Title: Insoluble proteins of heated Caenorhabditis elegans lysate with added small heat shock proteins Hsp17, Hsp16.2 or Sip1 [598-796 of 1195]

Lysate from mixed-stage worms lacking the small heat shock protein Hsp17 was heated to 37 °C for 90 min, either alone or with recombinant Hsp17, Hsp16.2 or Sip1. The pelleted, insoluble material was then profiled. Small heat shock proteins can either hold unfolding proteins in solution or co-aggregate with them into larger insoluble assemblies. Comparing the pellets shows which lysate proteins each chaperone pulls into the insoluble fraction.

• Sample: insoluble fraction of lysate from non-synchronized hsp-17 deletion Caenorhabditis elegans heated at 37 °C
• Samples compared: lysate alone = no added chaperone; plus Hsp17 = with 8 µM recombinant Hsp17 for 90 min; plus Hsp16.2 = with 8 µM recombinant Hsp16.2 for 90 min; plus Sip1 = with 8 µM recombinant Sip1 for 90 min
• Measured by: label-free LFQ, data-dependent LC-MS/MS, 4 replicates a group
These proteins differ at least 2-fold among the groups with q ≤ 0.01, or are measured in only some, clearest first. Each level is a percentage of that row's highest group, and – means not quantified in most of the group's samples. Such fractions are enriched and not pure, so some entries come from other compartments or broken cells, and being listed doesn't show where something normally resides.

gene	protein	lysate alone	plus Hsp17	plus Hsp16.2	plus Sip1
xrn-1	5-3 exoribonuclease 1	35	99	100	70
ule-1	Uterine Lumin Expressed/locailized	–	29	100	25
CELE_Y87G2A.19	LITAF domain-containing protein	75	38	100	33
cmd-1	Calmodulin	64	15	100	24
F44E2.8	Uncharacterized protein F44E2.8	57	100	66	25
CELE_Y59E9AL.2	Nematode Specific Peptide family	100	36	–	18
CELE_F35A5.8	BAR domain-containing protein	72	100	18	100
gfi-1	GEI-4 (Four) Interacting protein	84	43	100	41
cul-2	Cullin-2	59	87	28	100
adk-1	Adenosine kinase	68	63	46	100
CELE_Y55F3AR.2	Thioredoxin domain-containing protein	100	37	75	38
phb-1	Mitochondrial prohibitin complex protein 1	100	45	77	50
oatr-1	Probable ornithine aminotransferase, mitochondrial	48	77	53	100
arx-3	Actin-related protein 2/3 complex subunit	33	94	100	100
CELE_ZK287.1	CRC domain-containing protein	86	88	100	31
klo-1	KLOtho (Mammalian aging-associated protein) homolog	–	17	–	100
madd-3	Probable dual specificity protein kinase madd-3	81	56	100	37
ifg-1	MIF4G domain-containing protein	42	62	100	40
npp-3	Nuclear Pore complex Protein	30	100	52	86
ipmk-1	Kinase	33	74	–	100
clik-2	Calponin-like protein clik-2	100	55	75	37
ttr-18	TransThyretin-Related family domain	27	39	65	100
gex-3	Membrane-associated protein gex-3	100	30	71	55
lgg-2	Protein lgg-2	94	35	100	56
pqn-87	MATH domain-containing protein	19	100	24	25
CELE_Y48B6A.13	Diphosphomevalonate decarboxylase	100	33	56	40
sec-61.a	Plug_translocon domain-containing protein	72	40	100	39
CELE_F43G9.4	PWWP domain-containing protein	100	44	83	35
srp-7	SERPIN domain-containing protein	63	85	34	100
his-24	Histone 24	53	59	100	23
CELE_Y7A5A.1	Delta(24)-sterol reductase	29	66	38	100
usp-48	Ubiquitin carboxyl-terminal hydrolase usp-48	48	100	94	23
hel-1	Spliceosome RNA helicase DDX39B homolog	70	100	27	93
rnp-3	RNP (RRM RNA binding domain) containing	87	69	100	41
cyn-16	PPIase cyclophilin-type domain-containing protein	73	92	100	36
nstp-5	Nucleotide Sugar TransPorter family	92	–	100	33
CELE_T24B8.7	Ubiquitin carboxyl-terminal hydrolase	99	40	100	49
ehs-1	EHS-1	–	100	–	28
nst-1	Guanine nucleotide-binding protein-like 3 homolog	47	54	100	39
ftn-2	Ferritin	17	100	16	36
dpy-18	Prolyl 4-hydroxylase subunit alpha-1	60	62	34	100
CELE_T04A11.1	Phenazine biosynthesis-like domain-containing protein	57	75	20	100
uso-1	USO1 (Yeast transport protein) homolog	28	61	34	100
npp-6	Nuclear Pore complex Protein	23	64	21	100
CELE_E04F6.4	PLD phosphodiesterase domain-containing protein	100	23	52	37
pbs-7	Proteasome subunit beta	48	57	49	100
aman-2	Alpha-mann_mid domain-containing protein	75	87	31	100
dpyd-1	Dihydropyrimidine dehydrogenase [NADP(+)]	100	73	46	94
rpb-8	Probable DNA-directed RNA polymerases I, II, and III subunit RPABC3	43	82	22	100
hpd-1	4-hydroxyphenylpyruvate dioxygenase	77	68	39	100
sly-1	SLY1 homolog	45	98	28	100
rnp-7	U1 small nuclear ribonucleoprotein 70 kDa	76	37	100	30
CELE_K12C11.1	AMP_N domain-containing protein	94	68	32	100
CELE_F17E9.5	DUF7087 domain-containing protein	100	40	83	33
metr-1	Probable methionine synthase	58	64	42	100
mpc-1	Probable mitochondrial pyruvate carrier 1	33	39	38	100
myo-3	Myosin-3	64	70	35	100
CELE_T24G10.2	SWIB domain-containing protein	78	63	100	32
gly-8	Probable N-acetylgalactosaminyltransferase 8	100	24	–	23
C27A7.5	Asparaginase	42	46	20	100
pmt-1	Phosphoethanolamine N-methyltransferase 1	33	85	23	100
trip-4	ASC-1	–	53	100	28
gly-5	Polypeptide N-acetylgalactosaminyltransferase 5	100	31	66	37
him-4	EGF-like domain-containing protein	100	89	59	18
ekl-1	Tudor domain-containing protein	52	40	35	100
rad-8	Reticulon-4-interacting protein 1, mitochondrial	35	79	30	100
ftt-2	14-3-3-like protein 2	100	43	80	43
cpn-4	Calponin-homology (CH) domain-containing protein	82	100	49	21
mthf-1	Probable methylenetetrahydrofolate reductase (NADPH)	54	56	42	100
cpr-6	Cathepsin B-like cysteine proteinase 6	42	37	42	100
sur-6	Serine/threonine-protein phosphatase 2A regulatory subunit sur-6	51	78	28	100
ttr-50	TransThyretin-Related family domain	–	43	–	100
smg-4	Smg4_UPF3 domain-containing protein	–	52	100	32
lonp-1	Lon protease homolog, mitochondrial	44	96	27	100
atp-3	ATP synthase subunit O, mitochondrial	84	69	100	45
fln-1	FiLamiN (Actin binding protein) homolog	100	77	69	50
oxy-5	Uncharacterized protein	91	27	100	26
ncx-3	Na/Ca eXchangers	–	63	22	100
plin-1	Perilipin-1 homolog	53	76	46	100
cyn-11	Peptidyl-prolyl cis-trans isomerase 11	–	32	–	100
CELE_Y71G12B.6	NAD(P)-bd_dom domain-containing protein	100	36	62	33
C36A4.4	Probable UDP-N-acetylglucosamine pyrophosphorylase	62	59	33	100
cct-4	T-complex protein 1 subunit delta	50	72	43	100
ent-2	Equilibrative Nucleoside Transporter	100	44	79	37
F54C8.7	Uncharacterized protein F54C8.7	32	100	–	87
rpl-31	Large ribosomal subunit protein eL31	19	62	100	30
mpk-1	Mitogen-activated protein kinase mpk-1	46	87	22	100
fipr-21	FIP (Fungus-Induced Protein) Related	100	35	–	26
istr-1	IST1 homolog	100	45	85	46
kin-18	Serine/threonine-protein kinase SULU	34	100	69	37
CELE_ZC443.1	Aldo_ket_red domain-containing protein	72	75	34	100
rps-24	40S ribosomal protein S24	27	100	78	49
C41G7.9	TspO/MBR family protein	37	67	46	100
lec-3	32 kDa beta-galactoside-binding lectin lec-3	100	45	89	44
ola-1	Obg-like ATPase 1	45	75	100	55
ran-2	Ran GTPase-activating protein 2	29	100	55	90
srp-6	SERPIN domain-containing protein	38	75	41	100
sft-4	Surfeit locus protein 4 homolog	100	36	92	36
sax-7	Fibronectin type-III domain-containing protein	100	45	74	45
enpl-1	Endoplasmin homolog	100	50	48	52
vem-1	Protein vem-1	94	43	100	46
dbt-1	Lipoamide acyltransferase component of branched-chain alpha-keto acid dehydrogenase complex, mitochondrial	35	85	100	66
ceeh-1	Epoxide hydrolase 1	89	39	100	37
srrt-1	Serrate RNA effector molecule homolog	100	75	35	91
flad-1	Probable FAD synthase	30	100	33	88
clec-266	C-type lectin domain-containing protein	40	65	24	100
puf-12	Pumilio domain-containing protein 12	28	74	100	61
eif-2beta	Eukaryotic translation initiation factor 2 subunit 2	35	100	61	77
erp-44.1	Thioredoxin domain-containing protein	100	58	27	50
CELE_F44E7.4	Insulin-degrading enzyme	91	78	38	100
ipla-1	Intracellular phospholipase A1	55	72	32	100
CELE_Y95B8A.8	DZF domain-containing protein	42	80	100	38
dpf-3	Dipeptidyl Peptidase Four (IV) family	93	62	40	100
hsp-110	Heat shock protein 110	66	75	39	100
snr-5	Probable small nuclear ribonucleoprotein F	29	94	62	100
lntl-1	LIN-24 (Twenty-four) Like	31	100	64	79
CELE_T23E7.2	Aggrecan core protein	93	53	100	45
fmo-1	Dimethylaniline monooxygenase	41	66	32	100
sec-61.b	Protein transport protein Sec61 subunit beta	100	49	78	40
CELE_F49B2.6	Aminopeptidase	100	22	–	–
hil-1	Histone H1.X	37	100	97	44
CELE_T09B4.5	Uncharacterized protein	70	47	100	37
pfd-5	Probable prefoldin subunit 5	100	78	29	78
czw-1	Centromere/kinetochore protein zw10 homolog	30	82	45	100
CELE_F40E10.5	DUF148 domain-containing protein	100	41	67	52
tbc-13	Rab-GAP TBC domain-containing protein	100	28	68	38
prdx-6	Thioredoxin domain-containing protein	69	95	26	100
xrn-2	5'-3' exoribonuclease 2 homolog	54	70	100	46
lbp-6	Fatty acid-binding protein homolog 6	100	32	80	46
dhs-14	DeHydrogenases, Short chain	100	71	40	81
cyn-15	PPIase cyclophilin-type domain-containing protein	44	100	39	58
sec-15	Exocyst complex component 6	100	43	97	52
mpst-1	Putative thiosulfate sulfurtransferase mpst-1	62	56	32	100
cest-33	Esterase cest-33	43	67	28	100
CELE_Y54H5A.1	WD_REPEATS_REGION domain-containing protein	27	100	54	59
wdr-12	Ribosome biogenesis protein WDR12 homolog	28	87	100	32
ehbp-1	EH (Eps-15-homology) domain Binding Protein family	32	100	34	71
CELE_Y69H2.7	ATP-dependent DNA helicase	62	52	100	35
gpx-2	Glutathione peroxidase 2	100	44	64	42
ubxn-6	UBX domain-containing protein 6	24	100	21	46
pak-1	Serine/threonine-protein kinase pak-1	26	100	32	91
far-2	Fatty-acid and retinol-binding protein 2	100	20	53	–
eif-3.D	Eukaryotic translation initiation factor 3 subunit D	50	82	100	57
tkt-1	Transket_pyr domain-containing protein	100	70	47	98
CELE_Y55F3AM.13	FH2 domain-containing protein	35	100	94	81
mogs-1	Mannosyl-oligosaccharide glucosidase	100	37	–	32
msp-77	Major sperm protein 77/79	–	37	48	100
his-1	Histone H4	56	47	100	25
pdk-1	3-phosphoinositide-dependent protein kinase 1	36	81	100	37
skr-4	Skp1-related protein	76	26	100	26
F54A3.5	MICOS complex subunit Mic10	90	34	100	45
ari-1.1	E3 ubiquitin-protein ligase ari-1.1	100	36	94	–
B0491.5	Complex I-B14.7	100	47	95	48
agef-1	SEC7 domain-containing protein	54	75	28	100
CELE_F56F11.4	AAA domain-containing protein	85	50	100	33
tag-123	Transmembrane 9 superfamily member	92	35	100	46
gck-4	Protein kinase domain-containing protein	–	58	100	38
sel-1	Sel-1 protein	100	44	80	43
cra-1	N-terminal acetyltransferase B complex subunit NAA25 homolog	32	83	57	100
sds-22	Protein phosphatase 1 regulatory subunit SDS22 homolog	90	99	29	100
laf-1	ATP-dependent RNA helicase laf-1	51	66	100	36
myrf-2	Myelin regulatory factor homolog 2	100	52	94	33
ZK632.12	Uncharacterized protein ZK632.12	71	75	100	39
pfkb-1.1	6-phosphofructo-2-kinase	79	71	44	100
eif-2A	Eukaryotic translation initiation factor 2A	100	58	93	46
CELE_K04C2.2	DNA polymerase V	34	82	60	100
let-268	Multifunctional procollagen lysine hydroxylase and glycosyltransferase	48	89	29	100
ate-1	Arginyl-tRNA--protein transferase 1	30	100	61	37
ttr-5	Transthyretin-like protein 5	24	94	30	100
ebp-1	Microtubule End Binding Protein	94	57	100	45
T24H10.1	Putative transcription elongation factor S-II	39	100	66	26
rps-19	Small ribosomal subunit protein eS19	41	81	100	48
rpn-10	26S proteasome non-ATPase regulatory subunit 4	100	39	96	41
F13E6.1	Uncharacterized protein F13E6.1	100	50	51	34
asp-4	Aspartic protease 4	71	85	46	100
gst-36	Probable glutathione S-transferase gst-36	29	69	55	100
CELE_F07A11.5	Ribokinase	–	31	–	100
nmrk-1	Molybdopterin synthase catalytic subunit	35	78	–	100
lmtr-2	Ragulator complex protein LAMTOR2 homolog	–	30	–	100
CELE_T28H10.3	Legumain	–	86	27	100
sax-2	Sensory AXon guidance	52	34	100	23
grld-1	Glutamate Receptor Level Decreased	39	74	73	100
repo-1	Matrin-type domain-containing protein	55	61	100	40
F58F12.1	ATP synthase subunit delta, mitochondrial	100	42	75	34
sec-31	WD_REPEATS_REGION domain-containing protein	98	49	100	51
CELE_F45H10.2	Complex III subunit 8	100	50	88	39
sftb-2	PSP domain-containing protein	29	64	100	39
let-754	Adenylate kinase	100	34	49	23
CELE_F13H10.8	Small subunit of serine palmitoyltransferase	100	41	85	41
C23G10.8	DUF1768 domain-containing protein	35	88	50	100
asp-1	Aspartic protease 1	73	54	44	100
aass-1	Lysine ketoglutarate reductase	52	74	39	100
CELE_ZC204.12	MATH domain-containing protein	–	38	100	30
Y18D10A.3	NAD(P)H-hydrate epimerase	–	38	–	100
ubc-20	E2 ubiquitin-conjugating enzyme	50	35	83	100
F27D4.1	Probable electron transfer flavoprotein subunit alpha, mitochondrial	100	54	59	47
seld-1	Probable selenide, water dikinase	–	38	–	100
vps-15	Non-specific serine/threonine protein kinase	100	63	–	42
rpn-9	26S proteasome non-ATPase regulatory subunit 13	100	48	81	63